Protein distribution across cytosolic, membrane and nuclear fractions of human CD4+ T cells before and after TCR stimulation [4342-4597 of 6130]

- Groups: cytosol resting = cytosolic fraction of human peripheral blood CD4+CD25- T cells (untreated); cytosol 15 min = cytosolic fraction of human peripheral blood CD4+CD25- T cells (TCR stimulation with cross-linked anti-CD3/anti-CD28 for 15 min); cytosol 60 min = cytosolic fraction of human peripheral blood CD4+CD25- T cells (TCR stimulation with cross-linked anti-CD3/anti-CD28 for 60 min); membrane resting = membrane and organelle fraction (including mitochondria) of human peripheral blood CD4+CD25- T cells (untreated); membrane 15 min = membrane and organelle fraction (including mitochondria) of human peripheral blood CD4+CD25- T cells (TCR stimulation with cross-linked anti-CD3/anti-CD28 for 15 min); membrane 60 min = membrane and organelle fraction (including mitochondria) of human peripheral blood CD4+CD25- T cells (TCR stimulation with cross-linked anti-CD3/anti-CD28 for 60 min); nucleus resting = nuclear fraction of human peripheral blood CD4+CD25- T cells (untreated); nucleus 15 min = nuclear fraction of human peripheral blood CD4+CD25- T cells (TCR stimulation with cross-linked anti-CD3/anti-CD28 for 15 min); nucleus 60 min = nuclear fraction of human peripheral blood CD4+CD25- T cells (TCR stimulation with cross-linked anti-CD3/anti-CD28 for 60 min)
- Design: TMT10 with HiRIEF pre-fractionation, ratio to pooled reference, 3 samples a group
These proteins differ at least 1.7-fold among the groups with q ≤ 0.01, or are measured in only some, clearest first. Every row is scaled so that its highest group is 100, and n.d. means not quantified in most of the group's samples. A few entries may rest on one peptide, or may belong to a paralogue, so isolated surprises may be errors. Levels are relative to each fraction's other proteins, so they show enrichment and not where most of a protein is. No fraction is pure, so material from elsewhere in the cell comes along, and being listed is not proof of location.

Gene,Name,cytosol resting,cytosol 15 min,cytosol 60 min,membrane resting,membrane 15 min,membrane 60 min,nucleus resting,nucleus 15 min,nucleus 60 min
COMMD2,COMM domain-containing protein 2,100,100,100,41,37,35,42,32,56
DOCK2,dedicator of cytokinesis 2,95,100,98,44,44,44,51,45,58
RNF20,E3 ubiquitin-protein ligase BRE1A,43,40,43,95,96,100,61,62,54
H6PD,GDH/6PGL endoplasmic bifunctional protein,38,41,37,94,90,100,42,42,34
LYRM4,LYR motif-containing protein 4,25,27,26,100,90,92,36,45,32
PEX16,Peroxisomal membrane protein PEX16,31,26,28,86,68,100,75,58,60
PPM1D,Protein phosphatase 1D,39,36,34,14,12,11,78,84,100
RPL10,ribosomal protein L10,100,90,96,37,35,33,32,33,36
WDR6,WD repeat domain 6,88,100,90,37,38,33,49,40,54
COX20,"Cytochrome c oxidase assembly protein COX20, mitochondrial",23,18,15,70,91,100,35,34,22
TIMM10B,Mitochondrial import inner membrane translocase subunit Tim10 B,28,27,27,100,94,93,53,52,59
VPS41,Vacuolar protein sorting-associated protein 41 homolog,95,100,93,55,53,50,35,38,44
RPL3,Large ribosomal subunit protein uL3,97,100,99,48,48,45,46,41,46
MON1B,Vacuolar fusion protein MON1 homolog B,99,83,100,41,39,39,35,34,46
YIF1A,"Yip1 interacting factor homolog A, membrane trafficking protein",25,22,27,94,85,100,48,43,50
PSMB4,Proteasome subunit beta type-4,100,98,96,60,63,52,32,29,32
PRKAR1B,cAMP-dependent protein kinase type I-beta regulatory subunit,91,100,95,65,61,59,35,39,50
ATP8B2,Phospholipid-transporting ATPase ID,28,26,27,95,87,100,59,59,61
BAG5,BAG family molecular chaperone regulator 5,95,100,94,37,40,37,60,55,58
HTATSF1,17S U2 SnRNP complex component HTATSF1,37,37,38,93,92,100,49,50,45
UBAP2,ubiquitin associated protein 2,91,100,93,68,74,72,36,43,46
AP3B1,AP-3 complex subunit beta-1,100,96,100,57,52,52,44,44,54
SLC5A3,Sodium/myo-inositol cotransporter,15,25,35,94,66,100,52,38,40
GALNT11,Polypeptide N-acetylgalactosaminyltransferase 11,17,17,18,93,87,100,38,43,40
MED22,mediator complex subunit 22,38,37,36,53,53,57,92,77,100
ARL6IP4,ADP-ribosylation factor-like protein 6-interacting protein 4,98,100,98,70,72,66,40,41,22
ADAM17,Disintegrin and metalloproteinase domain-containing protein 17,31,33,30,96,93,100,44,48,40
NUDT14,Uridine diphosphate glucose pyrophosphatase NUDT14,93,100,92,31,38,32,30,32,26
RSRC2,Arginine/serine-rich coiled-coil protein 2,46,45,50,97,100,98,53,49,36
RIPK3,Receptor-interacting serine/threonine-protein kinase 3,100,92,100,32,36,28,39,32,33
REXO2,RNA exonuclease 2,55,55,55,100,98,84,35,37,27
HGSNAT,Heparan-alpha-glucosaminide N-acetyltransferase,36,36,35,85,89,100,42,43,43
ECI1,"Enoyl-CoA delta isomerase 1, mitochondrial",29,33,31,100,94,98,37,44,42
PSMG4,Proteasome assembly chaperone 4,100,94,95,40,46,40,28,19,19
IRF9,interferon regulatory factor 9,100,97,100,55,53,56,35,40,35
RACK1,receptor for activated C kinase 1,100,94,100,51,51,45,26,27,27
UFSP2,UFM1-specific peptidase 2,34,37,38,97,95,100,42,41,32
SMG9,Nonsense-mediated mRNA decay factor SMG9,97,100,98,53,50,51,42,39,42
PSMB1,Proteasome subunit beta type-1,89,93,100,54,53,50,41,34,44
CEP97,centrosomal protein 97,98,100,97,38,38,30,38,40,43
PEF1,Peflin,93,92,100,41,40,32,42,44,45
RPL9,Large ribosomal subunit protein uL6,97,98,100,46,46,44,62,57,75
SMG8,Nonsense-mediated mRNA decay factor SMG8,99,97,100,52,55,56,42,38,51
SLC4A2,Anion exchange protein 2,35,38,36,100,91,98,53,63,48
NUDT2,Bis(5'-nucleosyl)-tetraphosphatase [asymmetrical],100,98,98,27,32,27,25,31,34
JAK1,Tyrosine-protein kinase JAK1,44,46,46,98,91,100,53,52,48
LSM12,Protein LSM12,100,99,96,33,40,29,41,34,33
ABHD16A,Phosphatidylserine lipase ABHD16A,38,35,39,94,87,100,43,52,46
EDC3,Enhancer of mRNA-decapping protein 3,47,47,51,36,39,37,93,78,100
SIK3,SIK family kinase 3,96,100,91,38,38,36,32,33,46
UBXN1,UBX domain-containing protein 1,100,100,96,33,34,29,26,24,30
GCSH,"Glycine cleavage system H protein, mitochondrial",20,18,20,100,100,87,24,35,18
EMC1,ER membrane protein complex subunit 1,35,31,34,91,95,100,66,60,55
NEU3,Sialidase-3,29,28,26,91,86,100,43,37,53
GRAP,GRB2-related adapter protein,99,98,100,45,45,41,40,37,33
ASMTL,Probable bifunctional dTTP/UTP pyrophosphatase/methyltransferase protein,99,100,94,48,48,48,31,38,42
DDX55,DEAD-box helicase 55,40,40,41,61,64,67,88,81,100
ALCAM,CD166 antigen,36,37,35,96,93,100,61,59,59
SCYL2,SCY1-like protein 2,89,92,100,57,57,54,39,36,38
KPNB1,Importin subunit beta-1,82,85,81,41,41,38,87,73,100
BAK1,Bcl-2 homologous antagonist/killer,29,29,31,100,94,99,54,50,50
SERAC1,serine active site containing 1,32,28,32,96,100,100,72,62,67
HDLBP,Vigilin,93,100,96,53,51,55,37,40,54
REL,Proto-oncogene c-Rel,99,100,99,38,41,34,49,38,43
ABCC4,ATP binding cassette subfamily C member 4,38,31,40,96,91,100,55,55,63
EXOSC3,Exosome complex component RRP40,39,37,38,58,58,65,84,77,100
PLIN2,Perilipin-2,38,41,42,95,90,100,38,43,34
KIAA1191,Putative monooxygenase p33MONOX,49,51,50,93,87,100,43,46,41
DNAJB11,DnaJ homolog subfamily B member 11,32,31,31,91,95,100,38,40,33
KDM7A,Lysine-specific demethylase 7A,34,34,30,60,55,64,94,78,100
SLC25A46,Mitochondrial outer membrane protein SLC25A46,40,43,35,97,98,100,46,41,30
PLBD2,Putative phospholipase B-like 2,100,96,99,57,61,57,40,37,46
GPX1,glutathione peroxidase 1,96,100,90,76,74,73,40,38,44
SRPK1,SRSF protein kinase 1,100,100,97,43,44,41,68,60,87
LAT,Linker for activation of T-cells family member 1,31,34,33,53,64,100,30,38,31
WASHC5,WASH complex subunit 5,100,98,95,55,55,54,44,40,46
PSMG1,Proteasome assembly chaperone 1,87,87,100,36,29,28,28,25,31
ABCD1,ATP-binding cassette sub-family D member 1,26,25,28,84,89,100,43,54,33
WDFY1,WD repeat and FYVE domain-containing protein 1,43,44,46,94,88,100,43,50,47
B4GALT7,"Beta-1,4-galactosyltransferase 7",25,22,20,48,53,57,75,44,100
DCTN3,Dynactin subunit 3,96,100,97,32,29,28,32,31,36
PGM3,phosphoglucomutase 3,99,100,96,33,30,31,28,32,42
TCEB1,transcription elongation factor B subunit 1,99,94,100,45,44,38,41,36,42
ILKAP,Integrin-linked kinase-associated serine/threonine phosphatase 2C,100,100,97,55,60,56,40,40,46
FHL3,Four and a half LIM domains protein 3,97,96,100,43,44,40,36,34,39
CTSS,Cathepsin S,100,94,93,61,63,65,43,34,47
VIPAS39,Spermatogenesis-defective protein 39 homolog,93,100,100,49,46,45,36,38,39
LMF2,Lipase maturation factor 2,30,26,24,88,88,100,73,74,85
GPATCH8,G patch domain-containing protein 8,40,41,44,96,97,100,86,85,84
BABAM1,BRISC and BRCA1-A complex member 1,95,100,89,39,37,35,76,75,95
APBB1,Amyloid beta precursor protein binding family B member 1,97,100,98,37,35,32,28,25,28
RPL19,ribosomal protein L19,100,90,96,48,47,46,44,39,47
CAPN5,calpain 5,21,22,23,91,82,100,36,41,30
TXNL4B,Thioredoxin-like protein 4B,93,89,100,41,42,37,50,51,65
ITGA5,Integrin alpha-5,41,43,43,100,89,99,57,56,54
PIK3C3,Phosphatidylinositol 3-kinase catalytic subunit type 3,100,95,100,63,63,63,40,43,45
AGA,N(4)-(beta-N-acetylglucosaminyl)-L-asparaginase,94,100,87,41,46,38,31,23,27
OARD1,O-acyl-ADP-ribose deacylase 1,97,100,94,53,52,52,42,41,43
HABP4,Intracellular hyaluronan-binding protein 4,100,96,94,48,48,42,41,40,47
AKAP9,A-kinase anchor protein 9,98,98,100,48,51,45,45,46,45
DNAJC1,DnaJ homolog subfamily C member 1,28,26,28,91,89,100,49,50,40
ACSM3,acyl-CoA synthetase medium-chain family member 3,26,35,32,98,88,100,46,51,39
SERPINA3,Alpha-1-antichymotrypsin,46,47,39,37,40,32,72,60,100
WAC,WW domain-containing adapter protein with coiled-coil,43,42,41,100,96,100,60,70,69
CD274,Programmed cell death 1 ligand 1,33,34,29,100,85,89,44,46,51
ELF1,ETS-related transcription factor Elf-1,37,32,38,57,56,58,100,90,88
UQCC6,Ubiquinol-cytochrome c reductase complex assembly factor 6,27,20,25,94,92,100,49,40,31
PIP5K1C,Phosphatidylinositol 4-phosphate 5-kinase type-1 gamma,37,35,38,100,87,99,55,58,76
WDCP,WD repeat and coiled-coil-containing protein,100,99,99,30,27,23,42,34,43
ARG1,Arginase-1,27,24,21,25,19,21,46,52,100
MAST4,Microtubule-associated serine/threonine-protein kinase 4,96,100,96,53,53,51,37,45,50
ABT1,Activator of basal transcription 1,37,34,35,46,46,51,100,69,97
MTMR9,Myotubularin-related protein 9,92,100,83,37,32,34,34,33,30
CARHSP1,Calcium-regulated heat-stable protein 1,95,100,98,33,33,30,49,45,58
GDPD1,Lysophospholipase D GDPD1,38,41,43,100,89,93,42,44,41
ZNF574,Zinc finger protein 574,31,29,33,52,49,50,81,93,100
ERC1,ELKS/Rab6-interacting/CAST family member 1,100,91,93,42,43,40,33,34,51
SRGN,Serglycin,26,24,28,100,97,86,36,39,28
SYNE1,Nesprin-1,28,32,27,93,87,100,45,48,47
MAP7D3,MAP7 domain-containing protein 3,50,51,52,34,33,33,86,91,100
NANP,N-acylneuraminate-9-phosphatase,86,90,100,38,38,39,22,37,23
OXLD1,Oxidoreductase-like domain-containing protein 1,31,27,27,81,81,100,37,41,28
TNF,Tumor necrosis factor,35,34,40,23,23,100,65,52,55
RCOR1,REST corepressor 1,23,25,25,40,42,40,92,73,100
VARS2,"valyl-tRNA synthetase 2, mitochondrial",36,37,33,93,98,100,73,71,73
RNF149,E3 ubiquitin-protein ligase RNF149,42,43,38,100,88,96,48,53,52
EXOC3,Exocyst complex component 3,98,100,95,49,50,50,38,38,42
STOM,Stomatin,35,36,42,97,93,100,64,66,61
ARPC1A,Actin-related protein 2/3 complex subunit 1A,100,99,97,36,36,32,58,48,81
BCL9L,B-cell CLL/lymphoma 9-like,56,59,61,98,94,100,48,48,35
HDHD3,Haloacid dehalogenase-like hydrolase domain-containing protein 3,35,37,39,96,90,100,49,53,63
ITM2B,integral membrane protein 2B,22,25,24,93,77,100,51,50,38
KMT5C,lysine methyltransferase 5C,17,18,21,16,17,21,100,81,81
SKAP2,Src kinase-associated phosphoprotein 2,95,100,94,42,43,40,36,33,40
SUGT1,Protein SGT1 homolog,96,100,90,54,65,52,29,29,62
CHMP2A,Charged multivesicular body protein 2a,100,92,90,46,46,42,33,34,33
ITGB5,Integrin beta-5,31,28,37,87,92,100,61,67,71
CHMP1A,charged multivesicular body protein 1A,98,99,100,46,44,39,40,41,41
HK2,Hexokinase-2,97,100,94,87,87,93,46,46,49
TRAT1,T cell receptor associated transmembrane adaptor 1,39,39,39,87,86,100,66,59,62
IL2RB,Interleukin-2 receptor subunit beta,34,35,33,93,82,96,69,70,100
ANXA3,annexin A3,92,100,95,23,23,18,25,19,20
TTC5,Tetratricopeptide repeat protein 5,90,100,89,45,42,46,50,45,66
RAB4B,"RAB4B, member RAS oncogene family",38,37,40,97,88,100,44,46,37
PRORP,Mitochondrial ribonuclease P catalytic subunit,35,38,53,89,96,100,80,78,99
VSIR,V-type immunoglobulin domain-containing suppressor of T-cell activation,23,26,25,91,90,100,43,38,36
SETD7,SET domain containing lysine methyltransferase 7,100,100,94,26,31,22,28,21,28
CD3D,T-cell surface glycoprotein CD3 delta chain,41,42,39,100,93,99,65,64,73
SYVN1,E3 ubiquitin-protein ligase synoviolin,26,28,27,93,90,100,59,51,57
C15orf40,UPF0235 protein C15orf40,91,91,95,90,88,100,39,44,37
PSMB3,Proteasome subunit beta type-3,91,100,89,40,43,38,25,26,31
TNPO1,Transportin-1,100,97,100,58,57,56,49,43,51
RABIF,Guanine nucleotide exchange factor MSS4,85,92,100,37,35,29,32,32,29
NUP58,Nucleoporin p58/p45,35,35,32,26,26,27,88,75,100
TRMT5,tRNA (guanine(37)-N(1))-methyltransferase,97,100,100,66,67,72,46,44,42
SYF2,Pre-mRNA-splicing factor SYF2,35,36,38,37,39,37,86,74,100
ACTR3B,Actin-related protein 3B,100,94,90,35,36,34,48,44,56
PAIP2B,Polyadenylate-binding protein-interacting protein 2B,100,89,85,31,32,30,56,48,87
IFRD1,Interferon-related developmental regulator 1,96,91,100,37,37,32,31,24,45
RPUSD2,Pseudouridylate synthase RPUSD2,86,88,86,91,96,100,48,49,41
PASK,PAS domain-containing serine/threonine-protein kinase,94,100,97,40,41,34,38,35,46
PAN3,PAN2-PAN3 deadenylation complex subunit PAN3,100,91,94,48,51,54,36,40,38
MTRF1L,"Peptide chain release factor 1-like, mitochondrial",37,34,34,100,96,97,49,56,55
TUT7,Terminal uridylyltransferase 7,99,96,100,42,38,36,39,36,51
PRMT9,Protein arginine N-methyltransferase 9,92,100,93,66,64,62,45,40,43
NAAA,N-acylethanolamine-hydrolyzing acid amidase,55,57,54,100,89,97,50,43,51
FOXRED1,FAD dependent oxidoreductase domain containing 1,30,32,35,92,76,100,72,68,75
C1orf50,Uncharacterized protein C1orf50,100,92,98,42,46,39,27,25,27
RAB3D,Ras-related protein Rab-3D,24,23,23,86,91,100,47,45,32
MAP4,Microtubule-associated protein 4,96,100,99,30,28,29,22,25,24
HMG20B,high mobility group 20B,21,24,21,30,30,35,63,92,100
MTMR14,"Phosphatidylinositol-3,5-bisphosphate 3-phosphatase MTMR14",99,100,100,80,71,72,42,46,43
RNF126,ring finger protein 126,97,100,100,44,43,39,21,33,27
SS18,Protein SSXT,29,29,28,59,58,60,79,81,100
MED19,mediator complex subunit 19,23,25,19,26,30,28,65,66,100
DNAJB12,DnaJ homolog subfamily B member 12,36,40,41,98,86,100,72,73,72
HVCN1,Voltage-gated hydrogen channel 1,37,33,31,88,83,100,53,56,58
PLCH1,"1-phosphatidylinositol 4,5-bisphosphate phosphodiesterase eta-1",18,20,21,96,80,100,49,49,36
TJAP1,Tight junction-associated protein 1,97,94,100,51,51,53,34,37,34
THTPA,Thiamine-triphosphatase,96,100,100,36,38,28,27,30,38
LAGE3,EKC/KEOPS complex subunit LAGE3,94,100,93,46,49,43,27,29,27
CAMK1D,Calcium/calmodulin-dependent protein kinase type 1D,96,100,83,32,31,30,40,39,47
CREBBP,CREB-binding protein,41,38,38,90,84,100,77,85,89
DHRSX,dehydrogenase/reductase X-linked,14,16,16,98,95,100,42,46,35
BTN3A3,Butyrophilin subfamily 3 member A3,28,29,32,96,88,100,43,51,49
FAM213B,family with sequence similarity 213 member B,99,91,100,47,42,41,40,33,46
ANTXR2,anthrax toxin receptor 2,44,42,40,98,92,100,55,54,54
RPL7,Large ribosomal subunit protein uL30,99,100,94,49,46,45,43,37,54
AP1G2,AP-1 complex subunit gamma-like 2,96,99,100,44,42,36,36,32,41
RPL18,ribosomal protein L18,94,96,100,48,49,49,49,42,52
ARMCX3,Armadillo repeat-containing X-linked protein 3,58,58,57,94,94,100,55,44,38
SF1,Splicing factor 1,42,45,38,81,79,100,91,91,77
PEX5,Peroxisomal targeting signal 1 receptor,84,86,100,47,43,41,19,21,46
KIF2A,Kinesin-like protein KIF2A,59,58,59,39,39,40,74,76,100
USP11,ubiquitin specific peptidase 11,95,100,100,52,54,55,41,35,34
OAS3,2'-5'-oligoadenylate synthase 3,100,98,97,45,43,41,42,40,49
ELMO1,Engulfment and cell motility protein 1,96,100,97,46,45,44,59,56,73
ATG13,Autophagy-related protein 13,100,91,95,49,45,41,28,28,30
LIME1,Lck-interacting transmembrane adapter 1,35,34,41,91,97,100,84,77,78
MTERF3,"Transcription termination factor 3, mitochondrial",30,25,28,86,90,100,64,53,52
TRBV20-1,T cell receptor beta variable 20-1,21,21,22,100,97,99,51,48,41
BORCS8,BLOC-1-related complex subunit 8,70,66,66,97,92,100,52,51,41
RPL17,ribosomal protein L17,99,100,93,54,54,51,49,44,49
MED18,Mediator of RNA polymerase II transcription subunit 18,42,40,40,45,48,49,83,75,100
TTC9,Tetratricopeptide repeat protein 9A,95,98,100,30,30,23,23,22,43
PUF60,poly(U) binding splicing factor 60KDa,42,38,40,73,73,78,80,85,100
GSPT2,Eukaryotic peptide chain release factor GTP-binding subunit ERF3B,100,95,100,36,36,31,29,36,30
ATP2B1,ATPase plasma membrane Ca2+ transporting 1,29,36,35,92,98,100,54,57,43
CP,Ceruloplasmin,51,53,46,35,38,30,79,72,100
MAPRE2,Microtubule-associated protein RP/EB family member 2,100,98,98,39,44,37,30,31,34
HSPB1,Heat shock protein beta-1,34,32,30,18,14,14,37,34,100
GNAO1,Guanine nucleotide-binding protein G(o) subunit alpha,50,50,48,89,86,100,44,43,37
FBXL8,F-box/LRR-repeat protein 8,100,91,97,37,33,28,27,29,40
RAVER1,"ribonucleoprotein, PTB binding 1",41,40,41,90,100,98,84,80,88
RPAP1,RNA polymerase II-associated protein 1,100,96,100,36,42,30,29,30,40
MNAT1,CDK-activating kinase assembly factor MAT1,43,37,32,48,49,52,96,88,100
CNP,"2',3'-cyclic-nucleotide 3'-phosphodiesterase",42,44,43,87,91,100,46,46,47
NGLY1,Peptide-N(4)-(N-acetyl-beta-glucosaminyl)asparagine amidase,93,98,100,40,39,34,33,32,48
CD99L2,CD99 molecule like 2,28,31,29,100,87,99,47,44,34
RPL14,Large ribosomal subunit protein eL14,100,94,100,46,47,44,63,49,59
GPAA1,GPI-anchor transamidase component GPAA1,32,31,29,88,86,100,45,46,46
DHX38,Pre-mRNA-splicing factor ATP-dependent RNA helicase PRP16,43,40,44,63,64,66,81,75,100
UPF2,Regulator of nonsense transcripts 2,100,94,100,43,45,45,46,41,48
HPF1,Histone PARylation factor 1,100,99,91,41,44,41,30,28,28
ARFGAP1,ADP-ribosylation factor GTPase-activating protein 1,68,68,74,98,100,92,41,47,37
NIFK,MKI67 FHA domain-interacting nucleolar phosphoprotein,34,36,37,39,40,43,80,72,100
TAPBPL,Tapasin-related protein,29,32,28,89,95,100,40,44,32
SRP54,Signal recognition particle subunit SRP54,60,63,63,94,94,100,47,47,43
PALM2AKAP2,PALM2-AKAP2 fusion protein,54,52,50,32,29,33,79,98,100
ELF4,E74 like ETS transcription factor 4,53,53,50,33,26,28,82,75,100
TFRC,Transferrin receptor protein 1,40,34,34,88,89,100,67,63,60
GTPBP8,GTP-binding protein 8,35,33,39,87,88,94,99,95,100
EXOC8,Exocyst complex component 8,95,100,95,53,53,54,41,40,50
GCC2,GRIP and coiled-coil domain-containing protein 2,76,79,79,98,93,100,47,48,44
CANT1,Soluble calcium-activated nucleotidase 1,21,21,21,91,91,100,32,43,46
MANBA,mannosidase beta,100,100,96,60,59,62,43,38,43
TGIF1,TGFB induced factor homeobox 1,34,35,35,64,64,70,82,79,100
BSG,Basigin,32,36,36,100,87,95,56,56,52
PDE4DIP,Myomegalin,99,100,95,44,44,39,34,34,49
TRAPPC5,Trafficking protein particle complex subunit 5,94,100,97,47,41,42,34,38,36
DYNLT3,Dynein light chain Tctex-type 3,96,99,100,34,37,33,37,31,47
CHCHD7,Coiled-coil-helix-coiled-coil-helix domain-containing protein 7,40,35,38,89,100,93,66,57,57
MCMBP,Mini-chromosome maintenance complex-binding protein,100,97,93,56,56,58,37,40,46
ACBD3,Golgi resident protein GCP60,47,51,58,100,88,91,43,41,32
ACOT8,Acyl-coenzyme A thioesterase 8,30,28,30,65,80,60,78,68,100
SKIC8,Superkiller complex protein 8,80,79,71,37,40,35,83,73,100
IRF2BPL,Probable E3 ubiquitin-protein ligase IRF2BPL,65,60,64,97,95,100,46,47,40
SYPL1,Synaptophysin-like protein 1,40,41,36,93,83,100,48,43,39
GIPC1,PDZ domain-containing protein GIPC1,92,100,92,40,38,36,34,35,50
TCEAL1,Transcription elongation factor A protein-like 1,100,99,97,54,53,57,42,41,37
GGACT,Gamma-glutamylaminecyclotransferase,100,95,92,20,20,15,16,18,16
ALDH9A1,4-trimethylaminobutyraldehyde dehydrogenase,73,77,75,100,97,96,46,45,43
FXYD5,FXYD domain-containing ion transport regulator 5,35,31,39,100,79,90,31,39,24
APOBEC3G,DNA dC->dU-editing enzyme APOBEC-3G,92,93,100,40,43,39,49,42,64
BPNT1,"3'(2'),5'-bisphosphate nucleotidase 1",77,81,100,41,32,31,22,24,36
DHX29,ATP-dependent RNA helicase DHX29,100,99,97,43,47,45,54,47,60